## Lipid species in human melanoma xenograft tumours from mice on control or ketogenic diets

Human melanoma xenografts from four cell lines (A375, WM3000, WM3311, WM47) were harvested from mice fed a control diet or one of two ketogenic diets. The two ketogenic diets were a long-chain triglyceride formulation and a version supplemented with C8 and C10 medium-chain triglycerides. Tumour lipids were measured by flow-injection tandem mass spectrometry with a targeted kit.

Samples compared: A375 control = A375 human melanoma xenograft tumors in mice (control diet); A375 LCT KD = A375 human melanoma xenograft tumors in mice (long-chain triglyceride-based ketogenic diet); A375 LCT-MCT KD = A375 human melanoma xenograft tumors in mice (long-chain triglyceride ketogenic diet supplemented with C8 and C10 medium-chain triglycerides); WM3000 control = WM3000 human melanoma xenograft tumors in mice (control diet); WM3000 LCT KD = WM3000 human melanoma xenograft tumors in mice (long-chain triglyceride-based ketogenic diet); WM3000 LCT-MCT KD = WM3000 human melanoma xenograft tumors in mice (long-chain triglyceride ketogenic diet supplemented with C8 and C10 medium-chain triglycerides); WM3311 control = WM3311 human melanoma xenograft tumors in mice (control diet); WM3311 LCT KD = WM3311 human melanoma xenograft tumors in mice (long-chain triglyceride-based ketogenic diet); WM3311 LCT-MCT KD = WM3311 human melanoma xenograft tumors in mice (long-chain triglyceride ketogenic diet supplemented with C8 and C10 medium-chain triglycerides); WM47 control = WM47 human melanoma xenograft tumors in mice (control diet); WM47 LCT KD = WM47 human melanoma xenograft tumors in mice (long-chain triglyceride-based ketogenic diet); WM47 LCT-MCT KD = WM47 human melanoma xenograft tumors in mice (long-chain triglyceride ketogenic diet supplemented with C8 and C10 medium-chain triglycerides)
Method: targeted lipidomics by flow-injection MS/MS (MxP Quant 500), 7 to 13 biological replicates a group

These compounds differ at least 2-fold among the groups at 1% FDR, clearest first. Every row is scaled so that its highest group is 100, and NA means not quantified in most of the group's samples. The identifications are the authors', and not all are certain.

| metabolite | A375 control | A375 LCT KD | A375 LCT-MCT KD | WM3000 control | WM3000 LCT KD | WM3000 LCT-MCT KD | WM3311 control | WM3311 LCT KD | WM3311 LCT-MCT KD | WM47 control | WM47 LCT KD | WM47 LCT-MCT KD |
| --- | --- | --- | --- | --- | --- | --- | --- | --- | --- | --- | --- | --- |
| Hex2Cer 18:1;O2/14:0 | 9 | 13 | 10 | 2 | 2 | 2 | 100 | 86 | 91 | 20 | 17 | 15 |
| Cer 18:1;O2/14:0 | 5 | 6 | 5 | 2 | 3 | 2 | 100 | 80 | 98 | 19 | 15 | 15 |
| Hex3Cer 18:1;O2/22:0 | 8 | 12 | 10 | 3 | 5 | 4 | 94 | 87 | 100 | 15 | 16 | 14 |
| HexCer 18:2;O2/18:0 | 3 | 5 | 5 | 8 | 13 | 11 | 35 | 45 | 41 | 64 | 100 | 78 |
| HexCer 18:1;O2/18:0 | 4 | 5 | 4 | 6 | 9 | 7 | 82 | 98 | 100 | 78 | 96 | 71 |
| HexCer 18:1;O2/16:0 | 8 | 7 | 5 | 4 | 5 | 5 | 98 | 100 | 98 | 40 | 53 | 40 |
| Cer 18:1;O2/18:0 | 7 | 7 | 5 | 9 | 16 | 13 | 82 | 98 | 100 | 81 | 71 | 58 |
| Cer 18:0;O2/24:1 | 12 | 11 | 10 | 7 | 7 | 6 | 100 | 56 | 70 | 17 | 12 | 14 |
| Cer 18:2;O2/18:0 | 6 | 10 | 9 | 18 | 30 | 22 | 38 | 52 | 50 | 100 | 100 | 95 |
| PC O-34:3 | 64 | 91 | 99 | 6 | 8 | 7 | 86 | 100 | 90 | 9 | 10 | 9 |
| Cer 18:1;O2/16:0 | 14 | 13 | 10 | 7 | 9 | 8 | 88 | 82 | 100 | 43 | 40 | 34 |
| Hex2Cer 18:1;O2/16:0 | 24 | 28 | 22 | 7 | 8 | 8 | 97 | 84 | 100 | 42 | 47 | 40 |
| HexCer 18:1;O2/24:1 | 12 | 11 | 10 | 9 | 8 | 8 | 100 | 76 | 76 | 34 | 33 | 31 |
| TG 18:0_30:0 | 41 | 46 | 46 | 56 | 56 | 19 | 64 | 83 | 100 | 9 | 14 | 23 |
| Hex3Cer 18:1;O2/24:1 | 79 | 100 | 97 | 9 | 17 | 15 | 22 | 20 | 22 | 25 | 26 | 23 |
| SM 18:1;O2/18:1 | 11 | 19 | 18 | 30 | 53 | 44 | 9 | 12 | 11 | 75 | 100 | 87 |
| Hex3Cer 18:1;O2/16:0 | 80 | 100 | 85 | 10 | 27 | 19 | 25 | 35 | 42 | 41 | 70 | 47 |
| PC O-32:2 | 52 | 57 | 57 | 18 | 12 | 13 | 98 | 100 | 92 | 15 | 16 | 14 |
| HexCer 18:1;O2/20:0 | 12 | 14 | 13 | 12 | 15 | 12 | 80 | 88 | 100 | 72 | 82 | 70 |
| Hex2Cer 18:1;O2/18:0 | 21 | 28 | 21 | 12 | 21 | 19 | 84 | 88 | 98 | 79 | 100 | 75 |
| Cer 18:1;O2/20:0 | 15 | 17 | 14 | 12 | 21 | 16 | 84 | 86 | 100 | 78 | 68 | 57 |
| HexCer 18:2;O2/16:0 | 12 | 20 | 18 | 18 | 24 | 18 | 73 | 89 | 80 | 64 | 100 | 88 |
| TG 16:0_33:1 | 34 | 34 | 33 | 36 | 42 | 16 | 82 | 87 | 100 | 13 | 23 | 21 |
| HexCer 18:2;O2/20:0 | 13 | 23 | 21 | 23 | 26 | 21 | 45 | 61 | 61 | 71 | 100 | 74 |
| TG 22:5_32:0 | 31 | 35 | 37 | 46 | 54 | 29 | 82 | 93 | 100 | 13 | 20 | 23 |
| TG 14:0_36:1 | 29 | 39 | 36 | 42 | 47 | 25 | 85 | 75 | 100 | 13 | 19 | 27 |
| Cer 18:2;O2/20:0 | 14 | 20 | 18 | 20 | 29 | 21 | 50 | 72 | 69 | 100 | 98 | 83 |
| LPC 16:1 | 19 | 14 | 15 | 26 | 19 | 18 | 73 | 71 | 70 | 100 | 61 | 68 |
| PC O-36:5 | 89 | 100 | 92 | 22 | 35 | 30 | 57 | 85 | 67 | 16 | 14 | 16 |
| Hex3Cer 18:1;O2/26:1 | 32 | 38 | 42 | 18 | 17 | 14 | 98 | 100 | 99 | 33 | 46 | 42 |
| TG 16:0_28:1 | 23 | 28 | 36 | 33 | 36 | 47 | 52 | 61 | 100 | 12 | 16 | 31 |
| SM 18:1;O2/26:1 | 100 | 96 | 89 | 49 | 49 | 49 | 29 | 15 | 22 | 29 | 22 | 22 |
| Cer 18:1;O2/24:1 | 22 | 25 | 19 | 18 | 17 | 16 | 100 | 81 | 95 | 42 | 32 | 30 |
| PC O-36:3 | 48 | 66 | 65 | 17 | 19 | 18 | 100 | 95 | 98 | 34 | 44 | 38 |
| TG 16:1_32:0 | 31 | 32 | 37 | 39 | 43 | 17 | 92 | 85 | 100 | 17 | 18 | 18 |
| LPC 18:2 | 27 | 43 | 44 | 16 | 42 | 32 | 57 | 92 | 88 | 100 | 73 | 77 |
| PC 38:0 | 67 | 100 | 94 | 17 | 28 | 24 | 59 | 71 | 60 | 32 | 31 | 33 |
| HexCer 18:1;O2/22:0 | 30 | 30 | 24 | 17 | 32 | 23 | 90 | 85 | 100 | 84 | 88 | 77 |
| TG 16:1_30:1 | 23 | 26 | 31 | 32 | 37 | 18 | 88 | 84 | 100 | 20 | 19 | 24 |
| PC 32:2 | 29 | 22 | 21 | 30 | 19 | 20 | 88 | 68 | 77 | 100 | 92 | 74 |
| SM 18:1;O2/18:0 | 31 | 37 | 32 | 53 | 100 | 87 | 19 | 20 | 24 | 81 | 100 | 74 |
| TG 16:1_32:1 | 23 | 29 | 32 | 37 | 38 | 19 | 95 | 89 | 100 | 23 | 20 | 21 |
| PC O-34:2 | 60 | 71 | 73 | 19 | 26 | 24 | 100 | 89 | 88 | 38 | 41 | 36 |
| TG 16:0_32:1 | 25 | 33 | 35 | 38 | 40 | 23 | 97 | 84 | 100 | 23 | 18 | 16 |
| TG 18:1_30:0 | 30 | 33 | 39 | 41 | 43 | 25 | 92 | 89 | 100 | 24 | 19 | 24 |
| TG 16:1_32:2 | 23 | 21 | 28 | 32 | 33 | 20 | 92 | 83 | 100 | 31 | 20 | 26 |
| PC 32:1 | 38 | 22 | 21 | 72 | 49 | 60 | 100 | 79 | 75 | 92 | 84 | 80 |
| TG 17:0_32:1 | 30 | 28 | 31 | 32 | 37 | 21 | 95 | 87 | 100 | 28 | 29 | 27 |
| TG 18:3_38:6 | 37 | 37 | 39 | 14 | 21 | 17 | 96 | 100 | 82 | 84 | 73 | 56 |
| TG 16:1_34:0 | 29 | 35 | 36 | 40 | 43 | 21 | 89 | 77 | 100 | 19 | 17 | 23 |
| PC O-40:5 | 65 | 100 | 92 | 21 | 21 | 22 | 46 | 48 | 43 | 25 | 24 | 29 |
| Hex3Cer 18:1;O2/18:0 | 74 | 100 | 83 | 19 | 40 | 28 | 24 | 32 | 41 | 36 | 65 | 45 |
| Cer 18:1;O2/18:1 | 23 | 30 | 27 | 23 | 27 | 21 | 77 | 87 | 100 | 61 | 47 | 47 |
| HexCer 18:1;O2/18:1 | 32 | 44 | 40 | 22 | 32 | 28 | 93 | 93 | 100 | 61 | 66 | 70 |
| TG 18:1_33:1 | 25 | 28 | 37 | 37 | 44 | 22 | 87 | 85 | 100 | 22 | 22 | 25 |
| PC O-38:6 | 65 | 71 | 65 | 24 | 37 | 37 | 77 | 100 | 85 | 22 | 22 | 25 |
| Hex2Cer 18:1;O2/24:1 | 64 | 75 | 59 | 27 | 22 | 23 | 100 | 73 | 83 | 53 | 49 | 43 |
| Cer 18:0;O2/18:0 | 30 | 28 | 24 | 22 | 24 | 22 | 82 | 86 | 100 | 51 | 48 | 44 |
| Hex2Cer 18:1;O2/20:0 | 34 | 44 | 32 | 22 | 29 | 26 | 66 | 67 | 78 | 84 | 100 | 60 |
| HexCer 18:2;O2/22:0 | 22 | 29 | 29 | 24 | 31 | 27 | 41 | 41 | 38 | 69 | 100 | 79 |
| TG 18:0_32:1 | 34 | 35 | 38 | 43 | 46 | 23 | 90 | 87 | 100 | 23 | 22 | 23 |
| TG 18:1_30:1 | 21 | 28 | 34 | 37 | 43 | 21 | 97 | 89 | 100 | 31 | 27 | 35 |
| Hex2Cer 18:1;O2/24:0 | 100 | 85 | 60 | 43 | 83 | 80 | 25 | 23 | 26 | 55 | 50 | 37 |
| DG 18:1_18:1 | 36 | 38 | 34 | 31 | 28 | 23 | 98 | 71 | 100 | 57 | 50 | 53 |
| SM 18:1;O2/16:1 | 40 | 59 | 50 | 41 | 54 | 50 | 23 | 31 | 31 | 76 | 100 | 85 |
| PC 34:3 | 43 | 36 | 31 | 24 | 29 | 30 | 87 | 86 | 91 | 83 | 100 | 80 |
| LPC 18:1 | 30 | 24 | 26 | 38 | 36 | 32 | 80 | 85 | 80 | 100 | 59 | 65 |
| TG 14:0_34:1 | 25 | 35 | 38 | 38 | 45 | 22 | 96 | 85 | 100 | 21 | 19 | 23 |
| PC O-30:0 | 28 | 28 | 25 | 31 | 27 | 28 | 100 | 65 | 76 | 47 | 43 | 38 |
| PC 28:1 | 66 | 68 | 61 | 28 | 25 | 25 | 100 | 82 | 87 | 84 | 76 | 71 |
| PC O-36:2 | 56 | 65 | 60 | 25 | 30 | 28 | 100 | 91 | 93 | 56 | 68 | 61 |
| HexCer 18:1;O2/23:0 | 25 | 30 | 33 | 32 | 44 | 32 | 86 | 79 | 100 | 56 | 70 | 70 |
| Cer 18:1;O2/22:0 | 52 | 50 | 32 | 26 | 52 | 42 | 76 | 78 | 83 | 100 | 85 | 75 |
| PC 30:0 | 39 | 27 | 26 | 42 | 39 | 40 | 100 | 77 | 84 | 64 | 65 | 51 |
| TG 14:0_32:2 | 29 | 31 | 37 | 42 | 49 | 22 | 84 | 79 | 100 | 21 | 26 | 31 |
| PC O-30:2 | 58 | 69 | 65 | 34 | 34 | 31 | 70 | 100 | 72 | 30 | 30 | 27 |
| PC O-40:6 | 75 | 100 | 85 | 28 | 39 | 33 | 59 | 71 | 60 | 27 | 30 | 35 |
| SM 18:1;O2/24:1 | 98 | 100 | 92 | 56 | 53 | 53 | 36 | 27 | 35 | 66 | 48 | 47 |
| PC 40:2 | 100 | 94 | 89 | 39 | 27 | 29 | 75 | 57 | 54 | 40 | 30 | 28 |
| PC 40:3 | 88 | 100 | 86 | 46 | 31 | 32 | 62 | 45 | 43 | 42 | 31 | 28 |
| PC 42:4 | 79 | 96 | 100 | 50 | 50 | 51 | 36 | 28 | 28 | 34 | 31 | 28 |
| Cer 18:2;O2/16:0 | 28 | 39 | 32 | 30 | 37 | 31 | 66 | 86 | 87 | 100 | 100 | 94 |
| Cer 18:2;O2/24:0 | 44 | 62 | 61 | 52 | 100 | 88 | 28 | 28 | 32 | 61 | 55 | 55 |
| TG 16:0_32:2 | 25 | 32 | 34 | 38 | 42 | 25 | 100 | 79 | 93 | 27 | 18 | 26 |
| TG 16:1_36:1 | 33 | 40 | 42 | 51 | 52 | 29 | 94 | 81 | 100 | 23 | 18 | 22 |
| PC 42:1 | 100 | 90 | 97 | 29 | 38 | 41 | 81 | 92 | 81 | 34 | 29 | 29 |
| PC O-34:1 | 33 | 33 | 32 | 33 | 29 | 32 | 100 | 81 | 83 | 42 | 41 | 36 |
| PC 36:3 | 55 | 60 | 50 | 29 | 41 | 40 | 83 | 100 | 94 | 69 | 90 | 72 |
| LPC 28:0 | 29 | 31 | 29 | 29 | 33 | 30 | 100 | 67 | 69 | 33 | 32 | 30 |
| PC O-38:2 | 57 | 59 | 62 | 33 | 30 | 30 | 100 | 84 | 85 | 59 | 61 | 58 |
| Cer 18:1;O2/23:0 | 30 | 33 | 35 | 30 | 44 | 33 | 83 | 86 | 100 | 49 | 46 | 48 |
| PC O-38:3 | 61 | 70 | 66 | 32 | 31 | 32 | 100 | 86 | 97 | 51 | 59 | 53 |
| Cer 18:1;O2/24:0 | 55 | 48 | 34 | 42 | 100 | 87 | 27 | 27 | 36 | 68 | 56 | 50 |
| PC O-32:1 | 43 | 39 | 36 | 41 | 29 | 31 | 100 | 78 | 78 | 43 | 36 | 33 |
| LPC 28:1 | 52 | 75 | 70 | 31 | 40 | 34 | 100 | 95 | 81 | 44 | 50 | 44 |
| SM 18:1;O2/14:1;O | 50 | 82 | 93 | 27 | 65 | 62 | 34 | 75 | 69 | 59 | 100 | 94 |
| PC 32:3 | 37 | 34 | 32 | 54 | 56 | 53 | 86 | 94 | 100 | 75 | 98 | 85 |
| TG 17:0_34:2 | 42 | 49 | 55 | 37 | 46 | 30 | 92 | 89 | 100 | 49 | 51 | 52 |
| PC 40:4 | 83 | 97 | 100 | 36 | 38 | 36 | 44 | 41 | 38 | 34 | 32 | 37 |
| PC 42:2 | 100 | 94 | 93 | 38 | 35 | 35 | 51 | 46 | 40 | 40 | 33 | 33 |
| PC 34:2 | 50 | 59 | 58 | 32 | 53 | 51 | 77 | 77 | 70 | 88 | 100 | 83 |
| PC O-40:4 | 84 | 100 | 88 | 34 | 39 | 37 | 59 | 56 | 50 | 36 | 33 | 38 |
| TG 16:1_34:1 | 25 | 25 | 32 | 35 | 35 | 22 | 100 | 73 | 94 | 30 | 19 | 19 |
| TG 16:1_28:0 | 26 | 35 | 41 | 40 | 49 | 24 | 85 | 92 | 100 | 20 | 54 | 36 |
| Cer 18:2;O2/24:1 | 34 | 47 | 40 | 43 | 42 | 37 | 98 | 88 | 100 | 91 | 79 | 72 |
| TG 14:0_34:2 | 30 | 28 | 36 | 37 | 39 | 28 | 97 | 83 | 100 | 34 | 23 | 28 |
| TG 20:5_34:1 | 36 | 43 | 49 | 63 | 69 | 46 | 90 | 81 | 100 | 25 | 33 | 40 |
| LPC 16:0 | 29 | 31 | 30 | 56 | 66 | 60 | 80 | 99 | 77 | 100 | 64 | 65 |
| SM 18:1;O2/16:1;O | 68 | 77 | 76 | 31 | 58 | 54 | 35 | 48 | 52 | 59 | 100 | 76 |
| PC 36:4 | 35 | 44 | 41 | 64 | 98 | 100 | 37 | 45 | 38 | 43 | 51 | 44 |
| Cer 18:2;O2/22:0 | 42 | 63 | 56 | 35 | 59 | 46 | 38 | 45 | 45 | 100 | 100 | 85 |
| Hex2Cer 18:1;O2/22:0 | 89 | 100 | 60 | 31 | 49 | 43 | 52 | 53 | 53 | 67 | 75 | 55 |
| TG 18:1_32:1 | 25 | 28 | 29 | 31 | 32 | 20 | 100 | 73 | 85 | 30 | 19 | 22 |
| PC O-44:3 | 82 | 96 | 100 | 49 | 74 | 70 | 38 | 50 | 43 | 42 | 41 | 46 |
| PC O-40:2 | 99 | 98 | 100 | 38 | 46 | 46 | 85 | 80 | 80 | 59 | 59 | 56 |
| TG 18:1_36:2 | 36 | 50 | 51 | 52 | 62 | 46 | 100 | 85 | 91 | 20 | 20 | 29 |
| TG 16:1_34:2 | 21 | 25 | 28 | 30 | 34 | 21 | 100 | 74 | 84 | 40 | 19 | 24 |
| PC O-40:3 | 91 | 100 | 90 | 42 | 41 | 40 | 91 | 72 | 78 | 52 | 46 | 44 |
| PC 38:4 | 55 | 63 | 63 | 58 | 100 | 95 | 36 | 45 | 41 | 38 | 48 | 45 |
| TG 18:1_32:2 | 24 | 29 | 29 | 35 | 40 | 26 | 100 | 72 | 92 | 44 | 28 | 31 |
| PC O-42:2 | 70 | 63 | 67 | 100 | 89 | 88 | 50 | 50 | 47 | 45 | 38 | 42 |
| PC 34:4 | 41 | 39 | 41 | 61 | 76 | 76 | 97 | 99 | 100 | 73 | 90 | 78 |
| TG 16:1_34:3 | 28 | 25 | 32 | 34 | 38 | 24 | 100 | 80 | 99 | 49 | 24 | 32 |
| PC 34:1 | 52 | 47 | 42 | 95 | 97 | 100 | 89 | 75 | 72 | 80 | 84 | 67 |
| TG 18:1_32:0 | 23 | 35 | 38 | 37 | 47 | 26 | 100 | 86 | 99 | 27 | 22 | 24 |
| PC 32:0 | 50 | 42 | 36 | 77 | 96 | 100 | 53 | 51 | 51 | 64 | 65 | 46 |
| LPC 17:0 | 36 | 38 | 42 | 42 | 50 | 51 | 78 | 96 | 100 | 88 | 74 | 80 |
| PC 36:1 | 62 | 60 | 60 | 83 | 100 | 96 | 53 | 44 | 42 | 64 | 65 | 58 |
| SM 18:1;O2/24:1;O | 97 | 100 | 96 | 47 | 58 | 58 | 42 | 42 | 35 | 55 | 52 | 42 |
| SM 18:1;O2/16:0 | 75 | 79 | 69 | 49 | 65 | 60 | 43 | 45 | 47 | 84 | 100 | 74 |
| PC O-36:4 | 62 | 62 | 57 | 69 | 100 | 98 | 73 | 74 | 67 | 38 | 38 | 40 |
| DG 16:0_18:2 | 52 | 77 | 74 | 41 | 51 | 41 | 65 | 78 | 100 | 51 | 55 | 53 |
| PC 38:5 | 47 | 45 | 42 | 91 | 100 | 98 | 62 | 68 | 68 | 57 | 60 | 54 |
| TG 14:0_36:2 | 26 | 34 | 36 | 36 | 39 | 28 | 100 | 78 | 96 | 29 | 28 | 29 |
| PC O-38:4 | 88 | 100 | 88 | 43 | 73 | 65 | 68 | 73 | 70 | 42 | 48 | 52 |
| TG 18:1_36:3 | 30 | 43 | 47 | 40 | 47 | 41 | 96 | 99 | 100 | 26 | 24 | 36 |
| TG 18:1_34:1 | 28 | 38 | 41 | 39 | 44 | 34 | 100 | 72 | 77 | 24 | 18 | 25 |
| PC O-38:5 | 82 | 100 | 87 | 42 | 51 | 46 | 75 | 83 | 71 | 52 | 52 | 50 |
| TG 18:1_38:6 | 81 | 97 | 100 | 31 | 50 | 45 | 81 | 89 | 86 | 58 | 40 | 59 |
| TG 16:0_36:2 | 30 | 43 | 47 | 42 | 49 | 37 | 100 | 77 | 83 | 26 | 19 | 29 |
| PC 36:6 | 53 | 50 | 52 | 43 | 55 | 53 | 100 | 98 | 97 | 67 | 74 | 73 |
| PC O-44:5 | 86 | 99 | 100 | 42 | 60 | 57 | 59 | 65 | 63 | 57 | 55 | 55 |
| TG 16:1_36:2 | 19 | 23 | 28 | 33 | 29 | 28 | 100 | 60 | 75 | 41 | 21 | 23 |
| TG 16:0_34:1 | 19 | 30 | 33 | 28 | 35 | 21 | 100 | 85 | 96 | 28 | 17 | 22 |
| TG 18:2_34:1 | 25 | 38 | 40 | 31 | 42 | 36 | 100 | 77 | 89 | 40 | 35 | 41 |
| SM 18:1;O2/24:0 | 78 | 72 | 61 | 44 | 49 | 47 | 100 | 66 | 67 | 65 | 48 | 46 |
| PC 40:6 | 67 | 82 | 92 | 69 | 100 | 97 | 46 | 59 | 61 | 52 | 55 | 56 |
| DG 18:1_18:2 | 33 | 40 | 38 | 56 | 41 | 52 | 48 | 57 | 74 | 64 | 91 | 100 |
| TG 17:0_36:3 | 44 | 57 | 52 | 38 | 39 | 40 | 100 | 75 | 93 | 37 | 51 | 51 |
| TG 17:0_34:1 | 47 | 49 | 48 | 49 | 52 | 48 | 100 | 85 | 93 | 45 | 48 | 42 |
| PC 36:5 | 63 | 49 | 47 | 81 | 84 | 85 | 87 | 100 | 100 | 88 | 96 | 94 |
| DG 16:0_18:1 | 57 | 58 | 59 | 48 | 53 | 48 | 92 | 93 | 100 | 65 | 83 | 54 |
| TG 18:1_34:2 | 19 | 30 | 30 | 31 | 32 | 30 | 100 | 65 | 70 | 37 | 17 | 25 |
| SM 18:1;O2/26:0 | 100 | 81 | 81 | 31 | 50 | 50 | 50 | 50 | 50 | 38 | 38 | 38 |
| LPC 18:0 | 37 | 48 | 51 | 62 | 100 | 96 | 50 | 81 | 64 | 82 | 85 | 80 |
| PC 38:6 | 56 | 65 | 65 | 56 | 100 | 98 | 45 | 60 | 58 | 57 | 60 | 56 |
| TG 16:1_36:3 | 25 | 31 | 33 | 39 | 32 | 30 | 100 | 65 | 88 | 57 | 27 | 30 |
| PC O-42:1 | 85 | 100 | 97 | 58 | 78 | 74 | 59 | 78 | 72 | 51 | 50 | 51 |
| HexCer 18:1;O2/24:0 | 72 | 74 | 62 | 43 | 87 | 81 | 58 | 59 | 74 | 100 | 98 | 90 |
| PC O-40:1 | 68 | 100 | 92 | 47 | 85 | 80 | 51 | 78 | 78 | 62 | 70 | 65 |
| TG 20:4_34:1 | 100 | 98 | 97 | 46 | 84 | 54 | 80 | 86 | 77 | 38 | 32 | 41 |
| TG 18:1_34:3 | 29 | 36 | 34 | 39 | 37 | 44 | 100 | 79 | 96 | 62 | 29 | 41 |
| TG 18:1_38:5 | 63 | 100 | 78 | 40 | 49 | 42 | 83 | 77 | 71 | 54 | 53 | 56 |
| TG 22:6_34:1 | 63 | 67 | 72 | 43 | 73 | 41 | 93 | 89 | 100 | 40 | 38 | 37 |
| SM 18:1;O2/22:2;O | 93 | 92 | 100 | 46 | 61 | 63 | 74 | 73 | 68 | 81 | 80 | 78 |
| LPC 20:4 | 45 | 50 | 54 | 50 | 69 | 59 | 63 | 86 | 80 | 100 | 63 | 60 |
| SM 18:1;O2/22:1;O | 100 | 90 | 86 | 47 | 84 | 88 | 78 | 97 | 78 | 99 | 82 | 86 |

Many ceramides and glycosylceramides, such as Cer 18:1;O2/14:0 and Hex2Cer 18:1;O2/14:0, are far higher in WM3311 tumours under every diet. Others peak in WM47 or A375 tumours instead. In this tissue the differences between cell lines outweigh the diet effects for many lipids. The tumours include mouse stroma and blood.